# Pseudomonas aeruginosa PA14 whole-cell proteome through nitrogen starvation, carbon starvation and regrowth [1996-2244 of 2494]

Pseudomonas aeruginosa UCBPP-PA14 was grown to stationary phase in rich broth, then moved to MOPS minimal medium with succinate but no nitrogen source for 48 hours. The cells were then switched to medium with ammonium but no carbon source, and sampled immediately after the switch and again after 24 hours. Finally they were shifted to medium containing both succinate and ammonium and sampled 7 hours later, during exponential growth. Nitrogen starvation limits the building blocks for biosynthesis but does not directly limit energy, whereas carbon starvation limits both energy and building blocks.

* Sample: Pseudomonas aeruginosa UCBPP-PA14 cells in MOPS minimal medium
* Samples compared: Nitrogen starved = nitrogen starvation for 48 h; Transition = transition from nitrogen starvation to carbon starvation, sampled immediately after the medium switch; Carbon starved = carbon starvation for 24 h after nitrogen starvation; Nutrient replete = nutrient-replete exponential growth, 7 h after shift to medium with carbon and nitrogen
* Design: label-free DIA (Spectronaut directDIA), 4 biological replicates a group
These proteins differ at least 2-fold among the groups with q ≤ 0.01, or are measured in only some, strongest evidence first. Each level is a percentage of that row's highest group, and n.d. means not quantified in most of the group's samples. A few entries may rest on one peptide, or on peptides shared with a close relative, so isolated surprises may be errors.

Gene name	Protein	Nitrogen starved	Transition	Carbon starved	Nutrient replete
sotB	Probable sugar efflux transporter	69	83	100	21
astE	Succinylglutamate desuccinylase	100	88	97	49
PA14_70400	DUF4870 domain-containing protein	72	87	100	35
yicE	Putative xanthine/uracil permease family protein	34	45	32	100
PA14_72850	Putative glutamine synthetase	96	85	100	41
PA14_23810	Putative aspartate-semialdehyde dehydrogenase	43	38	42	100
purN	Phosphoribosylglycinamide formyltransferase	47	42	44	100
hisC1	Histidinol-phosphate aminotransferase	46	52	49	100
PA14_07850	Putative binding protein component of ABC transporter	29	34	31	100
ycaL	Putative putative Zn-dependent protease with chaperone function	40	21	19	100
PA14_72520	ribonucleoside-diphosphate reductase	77	100	100	42
PA14_32670	FAA_hydrolase domain-containing protein	98	100	63	34
PA14_73200	Peptidase_M23 domain-containing protein	24	41	35	100
nusG	Transcription termination/antitermination protein NusG	43	50	52	100
PA14_11790	Putative amino acid transporter	61	100	87	26
PA14_43630	Putative lipase	100	74	89	27
PA14_71840	Outer membrane assembly lipoprotein YfiO	40	43	43	100
PA14_57080	Putative methyltransferase	72	83	100	42
PA14_22470	Putative transcriptional regulator, LysR family	95	89	100	44
PA14_32340	Putative deaminase	100	81	36	48
PA14_05910	Putative bacterial periplasmic transport system	96	100	89	27
fadB	Fatty acid oxidation complex subunit alpha	76	88	100	48
PA14_16750	Putative inner membrane protein	96	90	100	27
PA14_72040	Putative acyltransferase	14	19	23	100
PA14_39720	Putative amino acid oxidase	44	100	79	18
PA14_16880	Putative permease of ABC transporter	79	90	100	29
lldP	L-lactate permease	50	72	100	24
argR	Transcriptional regulator ArgR	91	90	100	49
nosZ	Nitrous-oxide reductase	64	82	100	31
PA14_15830	Putative transcriptional regulator, GntR family	95	98	100	46
PA14_57240	Putative peptidase	13	13	n.d.	100
potD	Polyamine ABC transporter protein	35	21	22	100
bcp	Thioredoxin peroxidase	100	91	98	46
yegE	Diguanylate cyclase	100	85	69	49
PA14_58810	Cobalt transport protein CbiM	81	89	100	30
PA14_02650	Putative malonate utilization transcriptional regulator	100	75	32	52
PA14_72210	3'-phosphate/5'-hydroxy nucleic acid ligase	83	49	37	100
hutC	Histidine utilization genes repressor protein	100	81	83	42
mtlY	Xylulose kinase	40	62	100	25
PA14_14250	SRPBCC family protein	100	88	79	41
PA14_02110	Putative GGDEF domain	67	15	n.d.	100
PA14_06120	Putative glutathione S-transferase	100	85	83	41
rlmJ	Ribosomal RNA large subunit methyltransferase J	69	71	100	46
ribC	Riboflavin synthase alpha chain	37	46	56	100
PA14_29740	Histidine kinase	100	93	93	48
PA14_72400	Putative N-acetylmuramoyl-L-alanine amidase family protein	94	89	100	48
PA14_03590	Putative membrane protein	29	45	100	n.d.
PA14_31780	Putative transcriptional regulator, LysR family	57	47	30	100
PA14_62410	PhzF family phenazine biosynthesis protein	86	90	100	37
aer	Aerotaxis receptor Aer	93	81	100	39
PA14_04850	Uncharacterized protein	33	39	31	100
rubA2	Rubredoxin	32	100	97	15
pqsH	2-heptyl-3-hydroxy-4(1H)-quinolone synthase	31	19	13	100
aroK	Shikimate kinase	43	38	38	100
PA14_11320	DUF2796 domain-containing protein	100	89	90	40
PA14_10700	Putative bacteriophytochrome	100	87	67	43
PA14_24570	DNA-binding protein	100	49	52	20
PA14_00990	ImpA_N domain-containing protein	67	59	39	100
pctA	Chemotactic transducer PctA	100	82	92	46
kynU	Kynureninase	51	42	41	100
PA14_00720	DUF1161 domain-containing protein	63	100	93	25
PA14_56200	Putative lipoprotein	100	79	61	31
PA14_37080	Putative transcriptional regulator	100	56	17	87
poxB	Pyruvate dehydrogenase (Cytochrome)	69	37	46	100
gabT	4-aminobutyrate aminotransferase	90	87	100	48
PA14_46020	tRNA-uridine aminocarboxypropyltransferase	56	61	30	100
PA14_45210	Putative D-aminopeptidase	34	56	92	100
PA14_65720	Putative lipoprotein	100	97	97	49
ppiA	Peptidyl-prolyl cis-trans isomerase	58	57	43	100
dsbG	Thiol:disulfide interchange protein	100	94	91	45
fleN	Flagellar synthesis regulator FleN	100	96	93	50
PA14_40020	FA_desaturase domain-containing protein	40	43	35	100
PA14_13500	Putative D-isomer specific 2-hydroxyacid dehydroge	50	53	53	100
PA14_37120	Putative transcriptional regulator, LysR family	79	95	100	38
PA14_67260	Probable histidine/phenylalanine ammonia-lyase	100	86	87	27
PA14_41760	Transporter	n.d.	60	32	100
PA14_23170	Formimidoylglutamase	19	25	30	100
pitA	Phosphate transporter	46	48	51	100
infC	Translation initiation factor IF-3	47	45	49	100
PA14_32600	Probable thiol:disulfide interchange protein	100	90	92	35
PA14_40890	Putative short-chain dehydrogenase	89	88	100	45
PA14_52880	MmgE/PrpD family protein	69	54	100	28
irlR	Two-component response regulator	100	73	78	31
PA14_33870	DUF1654 domain-containing protein	n.d.	100	n.d.	18
sspA	Stringent starvation protein A	50	52	48	100
bioH	Putative biotin biosynthesis protein bioH	63	74	100	46
PA14_45250	Putative transcriptional regulator	88	87	100	34
PA14_03160	DUF4347 domain-containing protein	100	74	33	19
yhjE	Putative major facilitator family transporter	26	40	37	100
PA14_21320	Putative lysophospholipase	85	81	100	42
PA14_53590	Uncharacterized protein	82	89	100	39
PA14_41780	Putative peptidase	n.d.	29	n.d.	100
fliG	Flagellar motor switch protein FliG	48	46	35	100
hpcB	Homoprotocatechuate 2,3-dioxygenase	19	35	27	100
allA	Ureidoglycolate lyase	90	96	100	47
ruvB	Holliday junction branch migration complex subunit RuvB	45	44	42	100
PA14_69040	5-formyltetrahydrofolate cyclo-ligase	75	81	100	47
PA14_40340	Uncharacterized protein	19	79	69	100
plsX	Phosphate acyltransferase	48	53	56	100
czcD	Putative metal transporter	41	53	75	100
PA14_38970	Histidine kinase	40	100	69	36
phr	Deoxyribodipyrimidine photolyase	75	100	89	40
mtlD	Mannitol dehydrogenase	46	81	100	30
PA14_26770	Putative protease	49	78	100	31
motA	Chemotaxis protein MotA	100	88	89	39
groES	Co-chaperonin GroES	26	36	36	100
PA14_63100	Putative ferredoxin	94	91	100	43
mrcB	Penicillin-binding protein 1B	53	51	49	100
pdxJ	Pyridoxine 5'-phosphate synthase	68	49	48	100
msrP	Protein-methionine-sulfoxide reductase catalytic subunit MsrP	67	88	36	100
PA14_72700	Putative N-formylglutamate amidohydrolase	32	34	33	100
PA14_51060	Transcription elongation factor GreAB	41	52	52	100
gltJ	Putative permease of ABC transporter	92	96	100	48
ubiA	4-hydroxybenzoate octaprenyltransferase	27	41	32	100
PA14_34730	Putative transcriptional regulator, XRE family	100	43	24	23
hflC	Protein HflC	100	94	99	50
PA14_35210	Putative transcriptional regulator, TetR family	81	79	100	44
ddlB	D-alanine--D-alanine ligase	47	45	42	100
nhaP	Na+/H+ antiporter NhaP	31	31	41	100
mccB	Putative biotin-dependent carboxylase	25	50	39	100
PA14_38020	Putative ntibiotic biosynthesis monooxygenase	100	96	87	26
murI	Glutamate racemase	48	50	66	100
PA14_55040	Putative ATP-binding component of ferric enterobactin transport	60	100	58	21
PA14_26000	Putative magnesium chelatase	46	45	29	100
PA14_56700	Chromosome segregation ATPase	46	53	41	100
PA14_43600	Putative thioesterase	45	53	62	100
PA14_50600	Probable transcriptional regulator	95	100	91	45
PA14_50570	Tetratricopeptide repeat protein	44	44	49	100
PA14_21920	Putative permease of ABC transporter	24	100	85	34
yrbF	Putative ATP-binding component of ABC transporter	96	92	100	49
PA14_07890	Putative permease of ABC transporter	95	92	100	46
PA14_20530	Uncharacterized protein	28	42	34	100
PA14_54820	Murein L,D-transpeptidase catalytic domain family protein	n.d.	27	n.d.	100
PA14_68260	Probable c4-dicarboxylate-binding protein	45	48	47	100
PA14_48160	Histidine kinase	100	71	93	43
PA14_16130	Putative carnitine dehydratase	34	38	43	100
PA14_40370	Fanconi-associated nuclease	21	27	n.d.	100
PA14_04590	Phosphoesterase	100	87	76	47
PA14_02450	Putative NAD(P) transhydrogenase, subunit alpha part 1	55	50	58	100
PA14_52370	VirJ domain-containing protein	100	91	88	40
PA14_52010	Bac_DnaA domain-containing protein	41	42	42	100
PA14_43540	Putative hydrolase	90	82	100	44
PA14_52070	Probable transcriptional regulator	100	100	100	47
PA14_29390	Phage_base_V domain-containing protein	79	39	40	100
ihfA	Integration host factor subunit alpha	98	89	100	46
ycaJ	Replication-associated recombination protein A	36	34	43	100
gatB	Aspartyl/glutamyl-tRNA(Asn/Gln) amidotransferase subunit B	60	53	50	100
PA14_34850	Putative tRNA synthase	100	91	51	41
PA14_15750	ZnF_CDGSH domain-containing protein	81	100	74	25
hslV	ATP-dependent protease subunit HslV	45	42	44	100
PA14_61450	Cupin fold metalloprotein WbuC cupin domain-containing protein	44	50	51	100
PA14_60200	Purine nucleoside phosphorylase	47	53	57	100
PA14_33980	Uncharacterized protein	35	100	n.d.	18
PA14_11290	Putative permease	95	91	100	44
PA14_06640	Putative acyl-CoA dehydrogenase	47	100	93	88
PA14_45440	Laccase domain-containing protein	n.d.	16	n.d.	100
ftsI	Peptidoglycan D,D-transpeptidase FtsI	48	42	46	100
pilH	Type IV pilus response regulator PilH	50	54	58	100
PA14_05040	Heme chaperone HemW	43	38	47	100
ung	Uracil-DNA glycosylase	54	48	46	100
PA14_69050	EVE domain-containing protein	100	91	96	50
PA14_03580	Putative putative transcriptional regulator	100	80	76	30
xseA	Exodeoxyribonuclease 7 large subunit	47	45	47	100
PA14_69900	Putative signal transduction protein	n.d.	100	n.d.	25
PA14_51890	4HBT domain-containing protein	37	45	34	100
PA14_71210	Putative monooxygenase	n.d.	24	n.d.	100
PA14_16820	Putative efflux transmembrane protein	100	81	87	40
PA14_66140	N-acetylglucosaminylphosphatidylinositol deacetylase	29	28	28	100
amrR	Putative transcriptional regulator	69	65	48	100
PA14_64780	Putative LysR-type transcriptional regulator	56	48	27	100
rnd	Ribonuclease D	52	34	38	100
PA14_00770	Putative phosphatase	55	48	42	100
PA14_39240	Heme utilization protein	n.d.	100	36	n.d.
pslL	Possible acetyltransferase	57	80	100	22
metQ-l	Putative ABC transporter, periplasmic binding protein	71	97	100	32
PA14_05850	Putative transcriptional regulator, LysR family	100	94	97	48
hpcG	2-oxo-hept-3-ene-1,7-dioate hydratase	36	45	32	100
fadH1	2,4-dienoyl-CoA reductase FadH1	27	42	25	100
PA14_15200	Putative TRAP-type C4-dicarboxylate transport	53	62	45	100
dinG	ATP-dependent DNA helicase DinG	38	45	30	100
PA14_00960	Putative lipoprotein	90	99	100	46
PA14_56280	GGDEF domain-containing protein	100	91	29	49
PA14_04490	Methyltransf_21 domain-containing protein	52	54	32	100
PA14_72060	YjiS-like domain-containing protein	100	26	64	n.d.
ybeY	Endoribonuclease YbeY	41	45	50	100
PA14_22060	Putative patatin family protein	100	98	98	46
pirA	Siderophore receptor protein	58	49	54	100
PA14_02150	Putative serine phosphatase	30	56	42	100
gtdA	Gentisate 1,2-dioxygenase	100	21	18	n.d.
PA14_38010	Alkaline phosphatase family protein	93	95	100	49
ccoO	Putative cytochrome c oxidase, cbb3-type, subunit II	51	48	53	100
PA14_43230	DUF5086 domain-containing protein	100	87	37	30
PA14_18060	Putative cytochrome B561	96	100	62	32
potF4	Putative periplasmic spermidine/putrescine-binding protein	85	83	100	20
PA14_58820	FAD/FMN-containing dehydrogenase	100	91	54	41
cas3	CRISPR-associated nuclease/helicase Cas3 subtype I-F/YPEST	51	57	43	100
PA14_42750	Putative MFS metabolite transporter	22	23	40	100
lgt	Phosphatidylglycerol--prolipoprotein diacylglyceryl transferase	34	40	36	100
PA14_34700	Putative beta lactamase	100	81	18	20
hflK	Protein HflK	100	85	93	49
PA14_43440	Putative enoyl-CoA hydratase/isomerase	49	33	82	100
motC	Chemotaxis protein MotC	100	91	89	49
cumA	Putative multicopper oxidase	54	47	52	100
pfeS	Histidine kinase	25	24	29	100
pcm	Protein-L-isoaspartate O-methyltransferase	48	44	41	100
kdpD	Histidine kinase	97	94	100	48
PA14_15580	Possible Type II restriction enzyme, methylase subunit	49	49	53	100
mtgA	Biosynthetic peptidoglycan transglycosylase	39	44	34	100
PA14_07550	GatB/YqeY domain-containing protein	44	51	51	100
PA14_34820	Putative regulatory protein	100	72	38	51
mioC	Putative flavodoxin	46	45	49	100
fabZ	3-hydroxyacyl-[acyl-carrier-protein] dehydratase FabZ	49	38	42	100
PA14_72660	Putative amidase	46	43	48	100
PA14_62640	MPAB_Lcp_cat domain-containing protein	46	67	46	100
morA	Motility regulator	73	93	45	100
PA14_38770	Putative dipeptidyl aminopeptidase	20	100	n.d.	n.d.
fadA	3-ketoacyl-CoA thiolase	86	92	100	46
PA14_56370	Putative amidase/protease	100	81	91	40
astB	N-succinylarginine dihydrolase	100	93	93	50
PA14_00690	Putative metallo-beta-lactamase	79	82	100	44
PA14_64050	Putative two-component response regulator	57	43	56	100
PA14_51010	RES domain-containing protein	87	85	100	45
PA14_26390	Putative iron transport system substrate-binding protein	45	44	41	100
PA14_68620	acidPPc domain-containing protein	42	52	56	100
PA14_38040	Putative transcriptional regulator, AraC family	50	74	100	28
PA14_68110	Putative multiple antibiotic resistance protein MarR	65	71	28	100
PA14_56930	Methyltransf_25 domain-containing protein	100	29	27	n.d.
exsB	Exoenzyme S synthesis protein B	38	26	37	100
PA14_31450	Uncharacterized protein	100	31	n.d.	n.d.
pgl	6-phosphogluconolactonase	87	81	100	32
PA14_30990	Transmembrane anchor protein	39	51	51	100
PA14_01680	Putative permease of ABC transporter	100	75	26	n.d.
PA14_24990	LprI domain-containing protein	95	100	50	81
efp	Elongation factor P	41	49	56	100
fliP	Flagellar biosynthetic protein FliP	80	85	100	41
fruK	Phosphofructokinase	99	89	100	46
alkA	DNA-3-methyladenine glycosidase II	73	61	41	100
PA14_61170	Putative transmembrane protein	26	40	43	100
PA14_17690	Putative glutamate synthase, large subunit	79	65	48	100
PA14_37220	Putative LysR-family transcriptional regulator	100	83	75	42
PA14_01160	Phage_base_V domain-containing protein	100	97	97	40
PA14_58880	Putative ATPase	35	46	33	100
PA14_15620	Possible dehydrogenase	92	66	100	35
dgcP	Diguanylate cyclase DgcP	100	95	97	42
pilO	Type 4 fimbrial biogenesis protein PilO	45	48	52	100
PA14_16030	Putative sodium/hydrogen exchanger	92	89	100	45
PA14_66150	GNAT family N-acetyltransferase	52	49	45	100
sppA	Putative peptidase	58	41	34	100
PA14_07900	Putative permease of ABC transporter	65	73	100	36